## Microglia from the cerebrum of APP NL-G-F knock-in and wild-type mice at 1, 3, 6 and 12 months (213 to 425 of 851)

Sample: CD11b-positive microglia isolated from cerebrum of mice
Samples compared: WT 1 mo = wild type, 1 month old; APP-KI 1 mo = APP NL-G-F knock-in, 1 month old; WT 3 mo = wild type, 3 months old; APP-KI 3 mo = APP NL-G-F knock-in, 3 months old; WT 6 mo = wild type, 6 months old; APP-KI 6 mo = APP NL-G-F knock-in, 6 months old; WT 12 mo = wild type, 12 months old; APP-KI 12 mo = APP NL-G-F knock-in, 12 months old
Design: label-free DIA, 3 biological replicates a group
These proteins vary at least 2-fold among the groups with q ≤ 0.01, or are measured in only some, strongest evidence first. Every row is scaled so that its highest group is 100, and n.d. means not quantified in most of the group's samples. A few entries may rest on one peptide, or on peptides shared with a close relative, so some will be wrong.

gene,protein,WT 1 mo,APP-KI 1 mo,WT 3 mo,APP-KI 3 mo,WT 6 mo,APP-KI 6 mo,WT 12 mo,APP-KI 12 mo
Pclo,Protein piccolo,55,67,82,36,100,50,40,12
Mag,Myelin-associated glycoprotein,38,18,100,41,21,19,51,43
Lbr,Delta(14)-sterol reductase LBR,85,100,73,66,59,46,51,44
Ctsd,Cathepsin D,41,43,51,56,59,71,69,100
Gpr84,G-protein coupled receptor 84,38,30,40,57,45,84,48,100
P2ry13,P2Y purinoceptor 13,98,87,100,84,85,60,80,40
Alb,Albumin,89,83,100,91,91,77,54,23
Stat1,Signal transducer and activator of transcription 1,58,58,40,43,44,94,38,100
Pkm,Pyruvate kinase PKM,42,44,45,47,47,75,53,100
Slc17a7,Vesicular glutamate transporter 1,41,22,76,44,24,64,42,100
Ina,Alpha-internexin,43,23,100,56,38,38,96,91
Znf652,Zinc finger protein 652,76,74,100,78,60,24,54,16
Cd9,CD9 antigen,37,36,49,52,62,72,62,100
Ncoa5,Nuclear receptor coactivator 5,76,74,71,100,61,57,66,33
Rnasek,Ribonuclease kappa,33,28,36,31,50,81,53,100
Hexb,Beta-hexosaminidase subunit beta,41,44,49,49,55,65,62,100
Acsf2,"Medium-chain acyl-CoA ligase ACSF2, mitochondrial",38,41,70,67,68,86,86,100
Cd68,Macrosialin,41,39,44,42,43,79,42,100
Map7d1,MAP7 domain-containing protein 1,92,93,100,99,91,66,90,42
Mog,Myelin-oligodendrocyte glycoprotein,33,17,100,49,32,26,97,68
Gnb5,Guanine nucleotide-binding protein subunit beta-5,51,28,99,43,14,31,32,100
Gapdh,Glyceraldehyde-3-phosphate dehydrogenase,40,39,50,45,62,76,59,100
Acot11,Acyl-coenzyme A thioesterase 11,23,21,31,27,18,41,19,100
Fchsd2,F-BAR and double SH3 domains protein 2,91,100,76,80,90,60,83,34
Itga6,Integrin alpha-6,97,100,66,67,59,49,59,37
Gvin1,Interferon-induced very large GTPase 1,37,37,38,54,50,86,43,100
Opalin,Opalin,29,n.d.,100,30,n.d.,n.d.,38,49
Dclk1,Serine/threonine-protein kinase DCLK1,19,18,19,22,100,46,49,29
Bin1,Myc box-dependent-interacting protein 1,99,100,97,90,73,53,73,40
Sv2b,Synaptic vesicle glycoprotein 2B,44,22,73,41,30,59,46,100
Rps6ka1,Ribosomal protein S6 kinase alpha-1,100,98,94,95,99,63,94,46
Chst2,Carbohydrate sulfotransferase 2,12,13,n.d.,n.d.,n.d.,46,n.d.,100
Crlf3,Cytokine receptor-like factor 3,91,100,94,100,75,61,68,39
Prune2,Protein prune homolog 2,46,29,61,53,70,85,77,100
Syngr3,Synaptogyrin-3,57,29,92,48,21,63,43,100
Fam107b,Protein FAM107B,92,97,100,91,71,54,81,33
Tagln,Transgelin,65,62,60,100,48,21,46,23
Plac8,Placenta-specific gene 8 protein,100,76,31,37,38,35,31,18
Pdlim5,PDZ and LIM domain protein 5,83,88,75,82,100,61,78,38
Gusb,Beta-glucuronidase,45,46,41,54,60,87,47,100
Plp1,Myelin proteolipid protein,33,17,100,44,27,34,98,72
Scarb2,Lysosome membrane protein 2,44,41,76,72,93,81,100,75
Slc2a5,"Solute carrier family 2, facilitated glucose transporter member 5",61,59,64,62,92,58,100,36
Niban1,Protein Niban 1,39,36,53,55,76,100,85,85
Nenf,Neudesin,39,45,48,50,50,82,54,100
Syngap1,Ras/Rap GTPase-activating protein SynGAP,25,21,28,25,37,46,42,100
Tbc1d10b,TBC1 domain family member 10B,97,94,100,83,82,48,69,39
Vim,Vimentin,41,48,31,37,30,40,42,100
Arrb2,Beta-arrestin-2,88,93,75,85,100,60,81,37
Hepacam,Hepatic and glial cell adhesion molecule,38,23,67,32,34,41,66,100
Fmnl2,Formin-like protein 2,98,100,90,98,86,66,86,42
Ncan,Neurocan core protein,27,31,26,13,24,30,20,100
Abhd15,Protein ABHD15,78,76,80,87,100,79,97,37
Cmtm7,CKLF-like MARVEL transmembrane domain-containing protein 7,100,100,95,82,70,49,73,29
Epb41l2,Band 4.1-like protein 2,100,99,84,89,100,62,84,45
Ermn,Ermin,43,17,100,36,21,13,29,49
Cx3cr1,CX3C chemokine receptor 1,96,90,81,88,84,57,100,39
Rhoh,Rho-related GTP-binding protein RhoH,54,58,50,51,100,36,51,12
Ctsl,Procathepsin L,89,100,67,69,32,30,29,31
Fnbp1,Formin-binding protein 1,80,73,85,84,100,80,89,42
H2ac20/Hist2h2aa1,Histone H2A type 2-C,66,71,67,81,100,48,77,17
Ophn1,Oligophrenin-1,100,96,83,93,80,63,81,41
Lpl,Lipoprotein lipase,100,89,41,39,56,21,68,23
Gsn,Gelsolin,34,34,39,33,33,51,38,100
Ssbp1,"Single-stranded DNA-binding protein, mitochondrial",55,51,82,85,92,71,100,39
Gde1,Glycerophosphodiester phosphodiesterase 1,47,46,50,43,40,66,48,100
Fgd2,"FYVE, RhoGEF and PH domain-containing protein 2",98,100,89,85,80,59,90,42
Lancl2,LanC-like protein 2,57,45,74,48,23,57,41,100
Il16,Pro-interleukin-16,87,76,98,90,94,79,100,41
Tfrc,Transferrin receptor protein 1,97,100,55,53,45,34,39,42
Ass1,Argininosuccinate synthase,26,34,38,36,45,58,57,100
Lst1,Leukocyte-specific transcript 1 protein,100,91,69,64,80,51,48,22
Gca,Grancalcin,28,28,37,32,40,46,44,100
Mcm4,DNA replication licensing factor MCM4,34,51,16,58,62,92,100,74
Slc40a1,Ferroportin,77,69,68,71,100,46,79,35
Anxa2,Annexin A2,27,28,22,32,27,41,28,100
Aldh2,"Aldehyde dehydrogenase, mitochondrial",45,45,50,51,53,74,58,100
Sdcbp,Syntenin-1,38,36,37,38,44,46,44,100
Sec61a2,Protein transport protein Sec61 subunit alpha isoform 2,100,88,65,32,11,24,26,55
Cplx2,Complexin-2,67,27,100,48,35,38,53,78
Naalad2,N-acetylated-alpha-linked acidic dipeptidase 2,n.d.,n.d.,100,23,51,43,95,92
Dkc1,H/ACA ribonucleoprotein complex subunit DKC1,49,54,49,49,42,71,38,100
Aldoa,Fructose-bisphosphate aldolase A,40,42,48,48,43,71,51,100
Lama5,Laminin subunit alpha-5,64,100,n.d.,n.d.,n.d.,41,n.d.,41
Rgs19,Regulator of G-protein signaling 19,100,76,85,79,94,62,85,36
Clec5a,C-type lectin domain family 5 member A,65,64,88,100,77,50,79,38
Fcgrt,IgG receptor FcRn large subunit p51,100,91,73,69,67,55,58,44
Lmna,Prelamin-A/C,45,50,37,39,30,35,31,100
Inppl1,"Phosphatidylinositol 3,4,5-trisphosphate 5-phosphatase 2",40,37,38,40,61,94,64,100
Pgap1,GPI inositol-deacylase,50,42,38,36,36,54,34,100
Sorcs2,VPS10 domain-containing receptor SorCS2,42,66,67,100,53,49,60,20
Ark2n,Protein ARK2N,68,40,83,100,81,56,100,12
Numb,Protein numb homolog,93,77,95,100,86,70,81,39
Plcb3,"1-phosphatidylinositol 4,5-bisphosphate phosphodiesterase beta-3",67,61,78,87,93,65,100,35
Mov10,Putative helicase MOV-10,94,86,69,90,55,98,37,100
Mfge8,Lactadherin,52,49,70,84,100,51,87,37
Atp6ap1,V-type proton ATPase subunit S1,47,39,52,52,45,80,46,100
Dock10,Dedicator of cytokinesis protein 10,100,98,71,83,94,66,67,33
Kras,GTPase KRas,99,91,94,100,88,63,93,39
Actn1,Alpha-actinin-1,77,82,68,79,76,45,100,36
Itpripl1,"Inositol 1,4,5-trisphosphate receptor-interacting protein-like 1",99,93,100,99,80,52,100,42
Pgk1,Phosphoglycerate kinase 1,44,44,49,46,47,64,47,100
Lpcat2,Lysophosphatidylcholine acyltransferase 2,57,58,65,62,100,61,86,47
Gstm1,Glutathione S-transferase Mu 1,42,37,67,50,68,67,100,88
Rtn1,Reticulon-1,63,57,75,70,93,66,100,42
Homer1,Homer protein homolog 1,39,26,37,37,25,38,33,100
Sdf4,45 kDa calcium-binding protein,44,45,40,47,46,63,46,100
Pfkl,"ATP-dependent 6-phosphofructokinase, liver type",40,39,42,52,50,82,50,100
Serpinb1a,Leukocyte elastase inhibitor A,35,24,100,67,31,32,85,73
Mif,Macrophage migration inhibitory factor,46,36,46,57,49,71,39,100
Pde3b,"cGMP-inhibited 3',5'-cyclic phosphodiesterase 3B",90,100,93,96,94,71,93,42
Epb41l3,Band 4.1-like protein 3,100,81,76,77,72,57,64,45
Igfbp7,Insulin-like growth factor-binding protein 7,78,72,56,100,56,40,59,25
Alg10b,"Dol-P-Glc:Glc(2)Man(9)GlcNAc(2)-PP-Dol alpha-1,2-glucosyltransferase",100,89,61,57,31,45,24,40
Siglec12,Sialic acid-binding Ig-like lectin 12,90,45,58,58,100,30,67,22
Pgam1,Phosphoglycerate mutase 1,45,45,54,51,47,74,53,100
Cd72,B-cell differentiation antigen CD72,n.d.,34,n.d.,48,n.d.,65,n.d.,100
Lag3,Lymphocyte activation gene 3 protein,39,39,39,44,41,77,66,100
Arsb,Arylsulfatase B,100,98,76,70,69,47,52,39
Smad3,Mothers against decapentaplegic homolog 3,92,100,92,89,98,82,89,41
Stx1b,Syntaxin-1B,48,25,95,50,33,44,60,100
Slc30a6,Zinc transporter 6,66,59,56,53,36,75,33,100
Tlr2,Toll-like receptor 2,47,44,42,48,52,83,62,100
Aldh1b1,"Aldehyde dehydrogenase X, mitochondrial",48,35,30,28,27,51,35,100
Fhl1,Four and a half LIM domains protein 1,70,59,100,95,33,27,70,59
Syn1,Synapsin-1,48,24,100,43,33,31,55,63
Padi2,Protein-arginine deiminase type-2,50,30,83,62,80,100,87,73
Nmd3,60S ribosomal export protein NMD3,23,35,23,31,61,53,53,100
Abcg3,ATP-binding cassette sub-family G member 3,28,28,32,30,19,36,24,100
Prkg1,cGMP-dependent protein kinase 1,29,28,24,43,28,82,49,100
Cldn11,Claudin-11,65,41,100,55,23,21,54,40
Ltc4s,Leukotriene C4 synthase,100,100,82,78,79,70,68,36
Ccdc50,Coiled-coil domain-containing protein 50,94,100,95,80,69,62,80,38
Gna15,Guanine nucleotide-binding protein subunit alpha-15,79,72,76,83,91,54,100,40
Tm9sf4,Transmembrane 9 superfamily member 4,68,70,62,65,49,77,47,100
Ptgr3,Prostaglandin reductase-3,33,36,42,48,51,69,41,100
Gla,Alpha-galactosidase A,50,49,40,53,46,48,29,100
Gpr34,Probable G-protein coupled receptor 34,80,77,79,92,100,55,86,42
Cnp,"2',3'-cyclic-nucleotide 3'-phosphodiesterase",38,21,100,53,31,26,63,49
Plscr3,Phospholipid scramblase 3,64,65,77,73,100,53,74,36
Prdx6,Peroxiredoxin-6,46,39,62,63,66,71,67,100
Septin5,Septin-5,61,55,54,53,100,69,63,20
Amdhd2,N-acetylglucosamine-6-phosphate deacetylase,50,48,54,59,63,78,67,100
Fga,Fibrinogen alpha chain,n.d.,16,n.d.,17,n.d.,23,n.d.,100
Abhd14b,Putative protein-lysine deacylase ABHD14B,49,51,81,87,94,90,100,86
Plxdc2,Plexin domain-containing protein 2,50,46,54,69,64,100,71,91
Tm9sf1,Transmembrane 9 superfamily member 1,41,44,39,42,32,65,47,100
Slmap,Sarcolemmal membrane-associated protein,88,98,93,85,99,62,100,48
Plaat3,Phospholipase A and acyltransferase 3,15,23,31,23,35,21,27,100
Idh2,"Isocitrate dehydrogenase [NADP], mitochondrial",70,100,65,62,64,55,69,35
Tpmt,Thiopurine S-methyltransferase,91,100,73,84,80,60,76,39
Pdcl3,Phosducin-like protein 3,93,100,83,91,59,60,65,47
Fhit,Bis(5'-adenosyl)-triphosphatase,84,79,100,88,63,45,68,31
Snca,Alpha-synuclein,47,21,100,39,28,31,55,60
Csf1r,Macrophage colony-stimulating factor 1 receptor,75,70,77,82,100,67,82,46
Asah1,Acid ceramidase,48,46,99,88,77,67,100,62
Lgals9,Galectin-9,90,100,84,92,94,70,96,42
Atp1a3,Sodium/potassium-transporting ATPase subunit alpha-3,45,24,100,52,34,40,68,78
Sh3gl2,Endophilin-A1,53,28,88,53,31,43,47,100
Abcf1,ATP-binding cassette sub-family F member 1,36,23,79,46,43,40,100,80
Eef2k,Eukaryotic elongation factor 2 kinase,80,65,71,85,74,48,100,34
Spryd7,SPRY domain-containing protein 7,40,39,41,45,54,66,44,100
Mcm5,DNA replication licensing factor MCM5,31,29,28,53,42,100,46,83
Marcksl1,MARCKS-related protein,100,97,75,59,66,52,60,36
Gpm6b,Neuronal membrane glycoprotein M6-b,46,35,91,57,43,49,73,100
Gtf3c4,General transcription factor 3C polypeptide 4,58,70,52,51,42,74,42,100
Pura,Transcriptional activator protein Pur-alpha,50,51,51,49,75,74,79,100
Commd6,COMM domain-containing protein 6,76,80,81,97,100,60,92,41
F11r,Junctional adhesion molecule A,100,97,85,72,81,48,82,39
Itgb1,Integrin beta-1,94,100,74,71,63,51,74,46
Fkbp2,Peptidyl-prolyl cis-trans isomerase FKBP2,41,46,49,52,68,76,56,100
Gnai3,Guanine nucleotide-binding protein G(i) subunit alpha-3,92,90,95,100,83,59,72,47
Ubn2,Ubinuclein-2,32,36,25,32,100,52,44,15
Hpca,Neuron-specific calcium-binding protein hippocalcin,42,39,55,45,42,49,49,100
B3galnt1,"UDP-GalNAc:beta-1,3-N-acetylgalactosaminyltransferase 1",62,83,64,94,100,26,74,38
Rala,Ras-related protein Ral-A,88,85,96,83,100,75,97,44
Kcnab2,Voltage-gated potassium channel subunit beta-2,54,32,100,56,42,56,66,98
S100b,Protein S100-B,52,26,81,73,54,37,96,100
Sf3b5,Splicing factor 3B subunit 5,58,59,59,65,76,48,100,38
Atp8a2,Phospholipid-transporting ATPase IB,49,45,79,71,100,85,97,57
Myo5a,Unconventional myosin-Va,22,20,37,23,20,52,20,100
Sil1,Nucleotide exchange factor SIL1,39,42,36,51,42,64,45,100
Nucb2,Nucleobindin-2,48,47,53,58,43,92,53,100
Arl11,ADP-ribosylation factor-like protein 11,56,39,56,67,55,94,72,100
Smpdl3a,Cyclic GMP-AMP phosphodiesterase SMPDL3A,92,100,82,83,90,58,60,45
Dip2b,Disco-interacting protein 2 homolog B,98,100,83,95,99,64,90,44
Dgkz,Diacylglycerol kinase zeta,46,53,42,44,46,91,46,100
Arxes1/Arxes2,Adipocyte-related X-chromosome expressed sequence 1,100,87,65,42,n.d.,18,n.d.,47
Mt1,Metallothionein-1,50,39,55,87,17,53,45,100
Ca2,Carbonic anhydrase 2,25,31,86,50,100,80,89,68
Prkcd,Protein kinase C delta type,90,85,86,86,100,63,84,43
Hbb-b1,Hemoglobin subunit beta-1,14,37,22,49,100,93,51,15
Fam177a1,Protein FAM177A1,55,28,100,57,47,56,83,89
Ckm,Creatine kinase M-type,94,73,89,87,100,63,94,37
Cybb,NADPH oxidase 2,25,33,29,26,45,60,28,100
Rab3d,Ras-related protein Rab-3D,60,30,88,42,39,63,52,100
Phf11,PHD finger protein 11,43,41,41,58,58,100,52,85
Tspan2,Tetraspanin-2,34,16,80,34,39,31,100,69
Entpd1,Ectonucleoside triphosphate diphosphohydrolase 1,65,61,70,69,100,57,80,40
Srbd1,S1 RNA-binding domain-containing protein 1,36,49,38,27,20,59,43,100
Dynlt3,Dynein light chain Tctex-type 3,40,40,54,57,52,73,61,100
Epb41l1,Band 4.1-like protein 1,41,24,62,54,26,78,38,100
Rgs10,Regulator of G-protein signaling 10,90,93,100,97,80,61,85,42
Kynu,Kynureninase,n.d.,n.d.,n.d.,n.d.,n.d.,31,n.d.,100
Bco2,"Carotenoid-cleaving dioxygenase, mitochondrial",86,84,91,93,100,68,84,48
Glb1,Beta-galactosidase,49,47,48,63,47,66,38,100
Gabra1/Gabra5,Gamma-aminobutyric acid receptor subunit alpha-1,82,100,48,59,35,33,25,21
Cox7c,"Cytochrome c oxidase subunit 7C, mitochondrial",100,52,97,90,33,29,25,58
Gng2,Guanine nucleotide-binding protein G(I)/G(S)/G(O) subunit gamma-2,77,77,83,83,100,68,98,48
Cluh,Clustered mitochondria protein homolog,72,64,65,71,52,91,38,100
Sun1,SUN domain-containing protein 1,96,98,36,84,16,24,81,100
Purb,Transcriptional regulator protein Pur-beta,52,57,48,45,68,71,71,100
Pcnt,Pericentrin,38,40,33,33,65,70,49,100